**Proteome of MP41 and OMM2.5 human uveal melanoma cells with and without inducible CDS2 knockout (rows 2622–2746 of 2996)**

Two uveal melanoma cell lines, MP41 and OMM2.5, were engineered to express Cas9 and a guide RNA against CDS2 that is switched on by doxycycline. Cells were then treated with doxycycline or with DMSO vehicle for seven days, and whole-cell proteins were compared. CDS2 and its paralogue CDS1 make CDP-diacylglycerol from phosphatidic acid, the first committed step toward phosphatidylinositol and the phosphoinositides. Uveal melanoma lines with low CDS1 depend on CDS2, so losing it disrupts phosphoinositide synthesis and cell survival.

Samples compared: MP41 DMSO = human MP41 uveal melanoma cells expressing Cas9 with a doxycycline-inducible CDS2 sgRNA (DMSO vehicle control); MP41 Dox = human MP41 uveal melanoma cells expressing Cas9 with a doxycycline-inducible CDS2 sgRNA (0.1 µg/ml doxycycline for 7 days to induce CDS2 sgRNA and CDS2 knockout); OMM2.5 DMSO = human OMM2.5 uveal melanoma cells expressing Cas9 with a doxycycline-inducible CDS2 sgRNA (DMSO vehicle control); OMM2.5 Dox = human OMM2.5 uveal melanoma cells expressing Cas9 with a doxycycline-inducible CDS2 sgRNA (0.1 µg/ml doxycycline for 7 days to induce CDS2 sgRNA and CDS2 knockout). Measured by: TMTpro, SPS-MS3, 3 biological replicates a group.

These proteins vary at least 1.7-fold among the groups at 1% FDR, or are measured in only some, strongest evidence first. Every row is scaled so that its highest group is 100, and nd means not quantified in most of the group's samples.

TMF1 (TATA element modulatory factor) [P82094] | MP41 DMSO = 83, MP41 Dox = 100, OMM2.5 DMSO = 57, OMM2.5 Dox = 71
PDCD5 (Programmed cell death protein 5) [O14737] | MP41 DMSO = 100, MP41 Dox = 92, OMM2.5 DMSO = 57, OMM2.5 Dox = 53
ROCK2 (Rho-associated protein kinase 2) [O75116] | MP41 DMSO = 100, MP41 Dox = 96, OMM2.5 DMSO = 65, OMM2.5 Dox = 52
PPP4R3B (Serine/threonine-protein phosphatase 4 regulatory subunit 3B) [Q5MIZ7] | MP41 DMSO = 100, MP41 Dox = 95, OMM2.5 DMSO = 81, OMM2.5 Dox = 56
NFKBIE (NF-kappa-B inhibitor epsilon) [O00221] | MP41 DMSO = 100, MP41 Dox = 90, OMM2.5 DMSO = 45, OMM2.5 Dox = 54
ZNF24 (Zinc finger protein 24) [P17028] | MP41 DMSO = 93, MP41 Dox = 100, OMM2.5 DMSO = 77, OMM2.5 Dox = 50
KIAA1143 (Uncharacterized protein KIAA1143) [Q96AT1] | MP41 DMSO = 100, MP41 Dox = 100, OMM2.5 DMSO = 62, OMM2.5 Dox = 48
NR2C1 (Nuclear receptor subfamily 2 group C member 1) [P13056] | MP41 DMSO = 100, MP41 Dox = 87, OMM2.5 DMSO = 67, OMM2.5 Dox = 52
EHHADH (Peroxisomal bifunctional enzyme) [Q08426] | MP41 DMSO = 67, MP41 Dox = 53, OMM2.5 DMSO = 100, OMM2.5 Dox = 65
ZYX (Zyxin) [Q15942] | MP41 DMSO = 44, MP41 Dox = 44, OMM2.5 DMSO = 71, OMM2.5 Dox = 100
CYFIP1 (Cytoplasmic FMR1-interacting protein 1) [Q7L576] | MP41 DMSO = 58, MP41 Dox = 56, OMM2.5 DMSO = 100, OMM2.5 Dox = 88
WBP2 (WW domain-binding protein 2) [Q969T9] | MP41 DMSO = 48, MP41 Dox = 60, OMM2.5 DMSO = 60, OMM2.5 Dox = 100
TMEM115 (Transmembrane protein 115) [Q12893] | MP41 DMSO = 55, MP41 Dox = 50, OMM2.5 DMSO = 97, OMM2.5 Dox = 100
CLCN7 (H(+)/Cl(-) exchange transporter 7) [P51798] | MP41 DMSO = 95, MP41 Dox = 100, OMM2.5 DMSO = 55, OMM2.5 Dox = 59
SPINDOC (Spindlin interactor and repressor of chromatin-binding protein) [Q9BUA3] | MP41 DMSO = 99, MP41 Dox = 100, OMM2.5 DMSO = 82, OMM2.5 Dox = 54
APBB1 (Amyloid beta precursor protein binding family B member 1) [O00213] | MP41 DMSO = 100, MP41 Dox = 88, OMM2.5 DMSO = 81, OMM2.5 Dox = 52
CCHCR1 (Coiled-coil alpha-helical rod protein 1) [Q8TD31] | MP41 DMSO = 91, MP41 Dox = 100, OMM2.5 DMSO = 79, OMM2.5 Dox = 50
RAVER1 (Ribonucleoprotein PTB-binding 1) [Q8IY67] | MP41 DMSO = 60, MP41 Dox = 57, OMM2.5 DMSO = 100, OMM2.5 Dox = 93
TYW1 (S-adenosyl-L-methionine-dependent tRNA 4-demethylwyosine synthase TYW1) [Q9NV66] | MP41 DMSO = 68, MP41 Dox = 56, OMM2.5 DMSO = 99, OMM2.5 Dox = 100
RBM28 (RNA-binding protein 28) [Q9NW13] | MP41 DMSO = 57, MP41 Dox = 61, OMM2.5 DMSO = 75, OMM2.5 Dox = 100
INTS9 (Integrator complex subunit 9) [Q9NV88] | MP41 DMSO = 73, MP41 Dox = 100, OMM2.5 DMSO = 52, OMM2.5 Dox = 72
MLPH (Melanophilin) [Q9BV36] | MP41 DMSO = 100, MP41 Dox = 99, OMM2.5 DMSO = 82, OMM2.5 Dox = 52
TAF7 (Transcription initiation factor TFIID subunit 7) [Q15545] | MP41 DMSO = 82, MP41 Dox = 100, OMM2.5 DMSO = 56, OMM2.5 Dox = 69
ERO1A (ERO1-like protein alpha) [Q96HE7] | MP41 DMSO = 100, MP41 Dox = 94, OMM2.5 DMSO = 46, OMM2.5 Dox = 60
RANBP9 (Ran-binding protein 9) [Q96S59] | MP41 DMSO = 100, MP41 Dox = 95, OMM2.5 DMSO = 79, OMM2.5 Dox = 57
TRIM11 (E3 ubiquitin-protein ligase TRIM11) [Q96F44] | MP41 DMSO = 57, MP41 Dox = 63, OMM2.5 DMSO = 100, OMM2.5 Dox = 82
ALKBH1 (Nucleic acid dioxygenase ALKBH1) [Q13686] | MP41 DMSO = 70, MP41 Dox = 57, OMM2.5 DMSO = 100, OMM2.5 Dox = 86
GALC (Galactocerebrosidase) [P54803] | MP41 DMSO = 47, MP41 Dox = 42, OMM2.5 DMSO = 74, OMM2.5 Dox = 100
PPM1E (Protein phosphatase 1E) [Q8WY54] | MP41 DMSO = 51, MP41 Dox = 52, OMM2.5 DMSO = 95, OMM2.5 Dox = 100
H2AZ1 (Histone H2A.Z) [P0C0S5] | MP41 DMSO = 70, MP41 Dox = 100, OMM2.5 DMSO = 36, OMM2.5 Dox = 58
SFXN2 (Sideroflexin-2) [Q96NB2] | MP41 DMSO = 49, MP41 Dox = 52, OMM2.5 DMSO = 100, OMM2.5 Dox = 100
COMMD5 (COMM domain-containing protein 5) [Q9GZQ3] | MP41 DMSO = 53, MP41 Dox = 49, OMM2.5 DMSO = 100, OMM2.5 Dox = 91
QSOX2 (Sulfhydryl oxidase 2) [Q6ZRP7] | MP41 DMSO = 59, MP41 Dox = 58, OMM2.5 DMSO = 100, OMM2.5 Dox = 99
CACYBP (Calcyclin-binding protein) [Q9HB71] | MP41 DMSO = 43, MP41 Dox = 42, OMM2.5 DMSO = 98, OMM2.5 Dox = 100
PAFAH2 (Platelet-activating factor acetylhydrolase 2, cytoplasmic) [Q99487] | MP41 DMSO = 89, MP41 Dox = 100, OMM2.5 DMSO = 51, OMM2.5 Dox = 78
CSTF2T (Cleavage stimulation factor subunit 2 tau variant) [Q9H0L4] | MP41 DMSO = 54, MP41 Dox = 55, OMM2.5 DMSO = 100, OMM2.5 Dox = 92
CRBN (Protein cereblon) [Q96SW2] | MP41 DMSO = 100, MP41 Dox = 99, OMM2.5 DMSO = 58, OMM2.5 Dox = 57
ALAS1 (5-aminolevulinate synthase, non-specific, mitochondrial) [P13196] | MP41 DMSO = 68, MP41 Dox = 53, OMM2.5 DMSO = 100, OMM2.5 Dox = 81
BORCS6 (BLOC-1-related complex subunit 6) [Q96GS4] | MP41 DMSO = 53, MP41 Dox = 60, OMM2.5 DMSO = 83, OMM2.5 Dox = 100
TMSB10 (Thymosin beta-10) [P63313] | MP41 DMSO = 52, MP41 Dox = 59, OMM2.5 DMSO = 85, OMM2.5 Dox = 100
UBQLN2 (Ubiquilin-2) [Q9UHD9] | MP41 DMSO = 90, MP41 Dox = 100, OMM2.5 DMSO = 49, OMM2.5 Dox = 62
MRM3 (rRNA methyltransferase 3, mitochondrial) [Q9HC36] | MP41 DMSO = 56, MP41 Dox = 61, OMM2.5 DMSO = 100, OMM2.5 Dox = 92
ACP5 (Tartrate-resistant acid phosphatase type 5) [P13686] | MP41 DMSO = 98, MP41 Dox = 100, OMM2.5 DMSO = 48, OMM2.5 Dox = 70
ABHD17A (Alpha/beta hydrolase domain-containing protein 17A) [Q96GS6] | MP41 DMSO = 50, MP41 Dox = 66, OMM2.5 DMSO = 100, OMM2.5 Dox = 86
SEPTIN8 (Septin-8) [Q92599] | MP41 DMSO = 81, MP41 Dox = 100, OMM2.5 DMSO = 44, OMM2.5 Dox = 60
WDCP (WD repeat and coiled-coil-containing protein) [Q9H6R7] | MP41 DMSO = 100, MP41 Dox = 98, OMM2.5 DMSO = 56, OMM2.5 Dox = 51
MYO10 (Unconventional myosin-X) [Q9HD67] | MP41 DMSO = 100, MP41 Dox = 96, OMM2.5 DMSO = 85, OMM2.5 Dox = 57
CLIC4 (Chloride intracellular channel protein 4) [Q9Y696] | MP41 DMSO = 73, MP41 Dox = 100, OMM2.5 DMSO = 54, OMM2.5 Dox = 69
SLC6A8 (Sodium- and chloride-dependent creatine transporter 1) [P48029] | MP41 DMSO = 100, MP41 Dox = 86, OMM2.5 DMSO = 59, OMM2.5 Dox = 53
MCCC1 (Methylcrotonoyl-CoA carboxylase subunit alpha, mitochondrial) [Q96RQ3] | MP41 DMSO = 54, MP41 Dox = 59, OMM2.5 DMSO = 79, OMM2.5 Dox = 100
NT5C2 (Cytosolic purine 5'-nucleotidase) [P49902] | MP41 DMSO = 57, MP41 Dox = 61, OMM2.5 DMSO = 96, OMM2.5 Dox = 100
NKIRAS1 (NF-kappa-B inhibitor-interacting Ras-like protein 1) [Q9NYS0] | MP41 DMSO = 73, MP41 Dox = 58, OMM2.5 DMSO = 100, OMM2.5 Dox = 82
SYAP1 (Synapse-associated protein 1) [Q96A49] | MP41 DMSO = 52, MP41 Dox = 55, OMM2.5 DMSO = 81, OMM2.5 Dox = 100
TMEM184C (Transmembrane protein 184C) [Q9NVA4] | MP41 DMSO = 57, MP41 Dox = 57, OMM2.5 DMSO = 85, OMM2.5 Dox = 100
TRAK2 (Trafficking kinesin-binding protein 2) [O60296] | MP41 DMSO = 50, MP41 Dox = 57, OMM2.5 DMSO = 100, OMM2.5 Dox = 89
DNMBP (Dynamin-binding protein) [Q6XZF7] | MP41 DMSO = 100, MP41 Dox = 81, OMM2.5 DMSO = 63, OMM2.5 Dox = 52
GINS2 (DNA replication complex GINS protein PSF2) [Q9Y248] | MP41 DMSO = 77, MP41 Dox = 67, OMM2.5 DMSO = 100, OMM2.5 Dox = 40
LONP2 (Lon protease homolog 2, peroxisomal) [Q86WA8] | MP41 DMSO = 100, MP41 Dox = 88, OMM2.5 DMSO = 78, OMM2.5 Dox = 56
TDRD7 (Tudor domain-containing protein 7) [Q8NHU6] | MP41 DMSO = 59, MP41 Dox = 56, OMM2.5 DMSO = 100, OMM2.5 Dox = 80
ME2 (NAD-dependent malic enzyme, mitochondrial) [P23368] | MP41 DMSO = 61, MP41 Dox = 56, OMM2.5 DMSO = 85, OMM2.5 Dox = 100
APPL2 (DCC-interacting protein 13-beta) [Q8NEU8] | MP41 DMSO = 100, MP41 Dox = 94, OMM2.5 DMSO = 75, OMM2.5 Dox = 53
TMED7 (Transmembrane emp24 domain-containing protein 7) [Q9Y3B3] | MP41 DMSO = 92, MP41 Dox = 90, OMM2.5 DMSO = 55, OMM2.5 Dox = 100
CUL4B (Cullin-4B) [Q13620] | MP41 DMSO = 100, MP41 Dox = 94, OMM2.5 DMSO = 66, OMM2.5 Dox = 57
LLPH (Protein LLP homolog) [Q9BRT6] | MP41 DMSO = 100, MP41 Dox = 89, OMM2.5 DMSO = 53, OMM2.5 Dox = 72
OXR1 (Oxidation resistance protein 1) [Q8N573] | MP41 DMSO = 57, MP41 Dox = 57, OMM2.5 DMSO = 100, OMM2.5 Dox = 82
SPATS2L (SPATS2-like protein) [Q9NUQ6] | MP41 DMSO = 100, MP41 Dox = 98, OMM2.5 DMSO = 77, OMM2.5 Dox = 58
TDG (G/T mismatch-specific thymine DNA glycosylase) [Q13569] | MP41 DMSO = 91, MP41 Dox = 100, OMM2.5 DMSO = 58, OMM2.5 Dox = 70
SRI (Sorcin) [P30626] | MP41 DMSO = 48, MP41 Dox = 51, OMM2.5 DMSO = 83, OMM2.5 Dox = 100
ZNF622 (Cytoplasmic 60S subunit biogenesis factor ZNF622) [Q969S3] | MP41 DMSO = 54, MP41 Dox = 57, OMM2.5 DMSO = 77, OMM2.5 Dox = 100
LRP1 (Prolow-density lipoprotein receptor-related protein 1) [Q07954] | MP41 DMSO = 56, MP41 Dox = 67, OMM2.5 DMSO = 54, OMM2.5 Dox = 100
ARPC5 (Actin-related protein 2/3 complex subunit 5) [O15511] | MP41 DMSO = 57, MP41 Dox = 62, OMM2.5 DMSO = 100, OMM2.5 Dox = 99
MAN2B1 (Lysosomal alpha-mannosidase) [O00754] | MP41 DMSO = 52, MP41 Dox = 52, OMM2.5 DMSO = 68, OMM2.5 Dox = 100
TBC1D16 (TBC1 domain family member 16) [Q8TBP0] | MP41 DMSO = 61, MP41 Dox = 48, OMM2.5 DMSO = 100, OMM2.5 Dox = 61
NELFCD (Negative elongation factor C/D) [Q8IXH7] | MP41 DMSO = 47, MP41 Dox = 61, OMM2.5 DMSO = 100, OMM2.5 Dox = 70
ELP5 (Elongator complex protein 5) [Q8TE02] | MP41 DMSO = 97, MP41 Dox = 100, OMM2.5 DMSO = 74, OMM2.5 Dox = 40
ARID3A (AT-rich interactive domain-containing protein 3A) [Q99856] | MP41 DMSO = 63, MP41 Dox = 53, OMM2.5 DMSO = 100, OMM2.5 Dox = 70
NSD2 (Histone-lysine N-methyltransferase NSD2) [O96028] | MP41 DMSO = 94, MP41 Dox = 77, OMM2.5 DMSO = 100, OMM2.5 Dox = 55
JAK2 (Tyrosine-protein kinase JAK2) [O60674] | MP41 DMSO = 100, MP41 Dox = 90, OMM2.5 DMSO = 72, OMM2.5 Dox = 51
SLC33A1 (Acetyl-coenzyme A transporter 1) [O00400] | MP41 DMSO = 55, MP41 Dox = 57, OMM2.5 DMSO = 99, OMM2.5 Dox = 100
ERP44 (Endoplasmic reticulum resident protein 44) [Q9BS26] | MP41 DMSO = 100, MP41 Dox = 92, OMM2.5 DMSO = 57, OMM2.5 Dox = 70
POMGNT1 (Protein O-linked-mannose beta-1,2-N-acetylglucosaminyltransferase 1) [Q8WZA1] | MP41 DMSO = 100, MP41 Dox = 87, OMM2.5 DMSO = 79, OMM2.5 Dox = 56
GRSF1 (G-rich sequence factor 1) [Q12849] | MP41 DMSO = 93, MP41 Dox = 100, OMM2.5 DMSO = 58, OMM2.5 Dox = 60
PTCD1 (Pentatricopeptide repeat-containing protein 1, mitochondrial) [O75127] | MP41 DMSO = 62, MP41 Dox = 56, OMM2.5 DMSO = 100, OMM2.5 Dox = 94
RSL1D1 (Ribosomal L1 domain-containing protein 1) [O76021] | MP41 DMSO = 57, MP41 Dox = 57, OMM2.5 DMSO = 87, OMM2.5 Dox = 100
SP110 (Sp110 nuclear body protein) [Q9HB58] | MP41 DMSO = 55, MP41 Dox = 51, OMM2.5 DMSO = 100, OMM2.5 Dox = 88
ATP9A (Probable phospholipid-transporting ATPase IIA) [O75110] | MP41 DMSO = 84, MP41 Dox = 100, OMM2.5 DMSO = 54, OMM2.5 Dox = 64
EFCAB7 (EF-hand calcium-binding domain-containing protein 7) [A8K855] | MP41 DMSO = 100, MP41 Dox = 97, OMM2.5 DMSO = 58, OMM2.5 Dox = 60
SRRM1 (Serine/arginine repetitive matrix protein 1) [Q8IYB3] | MP41 DMSO = 100, MP41 Dox = 87, OMM2.5 DMSO = 83, OMM2.5 Dox = 57
AGTRAP (Type-1 angiotensin II receptor-associated protein) [Q6RW13] | MP41 DMSO = 59, MP41 Dox = 57, OMM2.5 DMSO = 87, OMM2.5 Dox = 100
RAB11A (Ras-related protein Rab-11A) [P62491] | MP41 DMSO = 57, MP41 Dox = 72, OMM2.5 DMSO = 85, OMM2.5 Dox = 100
GDE1 (Glycerophosphodiester phosphodiesterase 1) [Q9NZC3] | MP41 DMSO = 53, MP41 Dox = 54, OMM2.5 DMSO = 79, OMM2.5 Dox = 100
MAP3K2 (Mitogen-activated protein kinase kinase kinase 2) [Q9Y2U5] | MP41 DMSO = 85, MP41 Dox = 100, OMM2.5 DMSO = 71, OMM2.5 Dox = 41
DACT1 (Dapper homolog 1) [Q9NYF0] | MP41 DMSO = 78, MP41 Dox = 100, OMM2.5 DMSO = 63, OMM2.5 Dox = 51
BOLA1 (BolA-like protein 1) [Q9Y3E2] | MP41 DMSO = 53, MP41 Dox = 56, OMM2.5 DMSO = 89, OMM2.5 Dox = 100
PRKAG1 (5'-AMP-activated protein kinase subunit gamma-1) [P54619] | MP41 DMSO = 89, MP41 Dox = 100, OMM2.5 DMSO = 57, OMM2.5 Dox = 63
SCAMP1 (Secretory carrier-associated membrane protein 1) [O15126] | MP41 DMSO = 57, MP41 Dox = 61, OMM2.5 DMSO = 88, OMM2.5 Dox = 100
NHSL3 (NHS-like protein 3) [Q9P206] | MP41 DMSO = 96, MP41 Dox = 91, OMM2.5 DMSO = 100, OMM2.5 Dox = 55
SS18L1 (Calcium-responsive transactivator) [O75177] | MP41 DMSO = 99, MP41 Dox = 100, OMM2.5 DMSO = 59, OMM2.5 Dox = 55
FRMD6 (FERM domain-containing protein 6) [Q96NE9] | MP41 DMSO = 100, MP41 Dox = 92, OMM2.5 DMSO = 75, OMM2.5 Dox = 48
RAB4A (Ras-related protein Rab-4A) [P20338] | MP41 DMSO = 52, MP41 Dox = 52, OMM2.5 DMSO = 96, OMM2.5 Dox = 100
LPIN2 (Phosphatidate phosphatase LPIN2) [Q92539] | MP41 DMSO = 64, MP41 Dox = 57, OMM2.5 DMSO = 100, OMM2.5 Dox = 74
YIPF3 (Protein YIPF3) [Q9GZM5] | MP41 DMSO = 55, MP41 Dox = 69, OMM2.5 DMSO = 60, OMM2.5 Dox = 100
PA2G4 (Proliferation-associated protein 2G4) [Q9UQ80] | MP41 DMSO = 100, MP41 Dox = 96, OMM2.5 DMSO = 75, OMM2.5 Dox = 56
ZNF703 (Zinc finger protein 703) [Q9H7S9] | MP41 DMSO = 70, MP41 Dox = 56, OMM2.5 DMSO = 100, OMM2.5 Dox = 54
KANK2 (KN motif and ankyrin repeat domain-containing protein 2) [Q63ZY3] | MP41 DMSO = 87, MP41 Dox = 84, OMM2.5 DMSO = 100, OMM2.5 Dox = 48
ALG6 (Dolichyl pyrophosphate Man9GlcNAc2 alpha-1,3-glucosyltransferase) [Q9Y672] | MP41 DMSO = 100, MP41 Dox = 94, OMM2.5 DMSO = 48, OMM2.5 Dox = 49
RNASEH2B (Ribonuclease H2 subunit B) [Q5TBB1] | MP41 DMSO = 88, MP41 Dox = 100, OMM2.5 DMSO = 76, OMM2.5 Dox = 57
MVD (Diphosphomevalonate decarboxylase) [P53602] | MP41 DMSO = 67, MP41 Dox = 100, OMM2.5 DMSO = 46, OMM2.5 Dox = 96
FICD (Protein adenylyltransferase FICD) [Q9BVA6] | MP41 DMSO = 56, MP41 Dox = 69, OMM2.5 DMSO = 74, OMM2.5 Dox = 100
ANKRD52 (Serine/threonine-protein phosphatase 6 regulatory ankyrin repeat subunit C) [Q8NB46] | MP41 DMSO = 100, MP41 Dox = 87, OMM2.5 DMSO = 77, OMM2.5 Dox = 53
MYO1B (Unconventional myosin-Ib) [O43795] | MP41 DMSO = 94, MP41 Dox = 100, OMM2.5 DMSO = 66, OMM2.5 Dox = 57
NAT1 (Arylamine N-acetyltransferase 1) [P18440] | MP41 DMSO = 85, MP41 Dox = 100, OMM2.5 DMSO = 55, OMM2.5 Dox = 58
BRMS1 (Breast cancer metastasis-suppressor 1) [Q9HCU9] | MP41 DMSO = 71, MP41 Dox = 40, OMM2.5 DMSO = 100, OMM2.5 Dox = 82
SLC4A7 (Sodium bicarbonate cotransporter 3) [Q9Y6M7] | MP41 DMSO = 100, MP41 Dox = 84, OMM2.5 DMSO = 67, OMM2.5 Dox = 54
SEC24A (Protein transport protein Sec24A) [O95486] | MP41 DMSO = 98, MP41 Dox = 100, OMM2.5 DMSO = 60, OMM2.5 Dox = 58
PPP3CA (Protein phosphatase 3 catalytic subunit alpha) [Q08209] | MP41 DMSO = 100, MP41 Dox = 93, OMM2.5 DMSO = 58, OMM2.5 Dox = 56
MAGEA6 (Melanoma-associated antigen 6) [P43360] | MP41 DMSO = 100, MP41 Dox = 80, OMM2.5 DMSO = 88, OMM2.5 Dox = 56
MTHFD2 (Bifunctional methylenetetrahydrofolate dehydrogenase/cyclohydrolase, mitochondrial) [P13995] | MP41 DMSO = 53, MP41 Dox = 80, OMM2.5 DMSO = 56, OMM2.5 Dox = 100
GPATCH1 (G patch domain-containing protein 1) [Q9BRR8] | MP41 DMSO = 100, MP41 Dox = 94, OMM2.5 DMSO = 58, OMM2.5 Dox = 60
DNAJA1 (DnaJ homolog subfamily A member 1) [P31689] | MP41 DMSO = 57, MP41 Dox = 54, OMM2.5 DMSO = 100, OMM2.5 Dox = 80
PXMP4 (Peroxisomal membrane protein 4) [Q9Y6I8] | MP41 DMSO = 66, MP41 Dox = 62, OMM2.5 DMSO = 100, OMM2.5 Dox = 53
CTU1 (Cytoplasmic tRNA 2-thiolation protein 1) [Q7Z7A3] | MP41 DMSO = 57, MP41 Dox = 53, OMM2.5 DMSO = 100, OMM2.5 Dox = 100
PUS10 (tRNA pseudouridine synthase Pus10) [Q3MIT2] | MP41 DMSO = 100, MP41 Dox = 97, OMM2.5 DMSO = 42, OMM2.5 Dox = 47
AAMDC (Mth938 domain-containing protein) [Q9H7C9] | MP41 DMSO = 54, MP41 Dox = 60, OMM2.5 DMSO = 95, OMM2.5 Dox = 100
CHCHD4 (Mitochondrial intermembrane space import and assembly protein 40) [Q8N4Q1] | MP41 DMSO = 49, MP41 Dox = 50, OMM2.5 DMSO = 75, OMM2.5 Dox = 100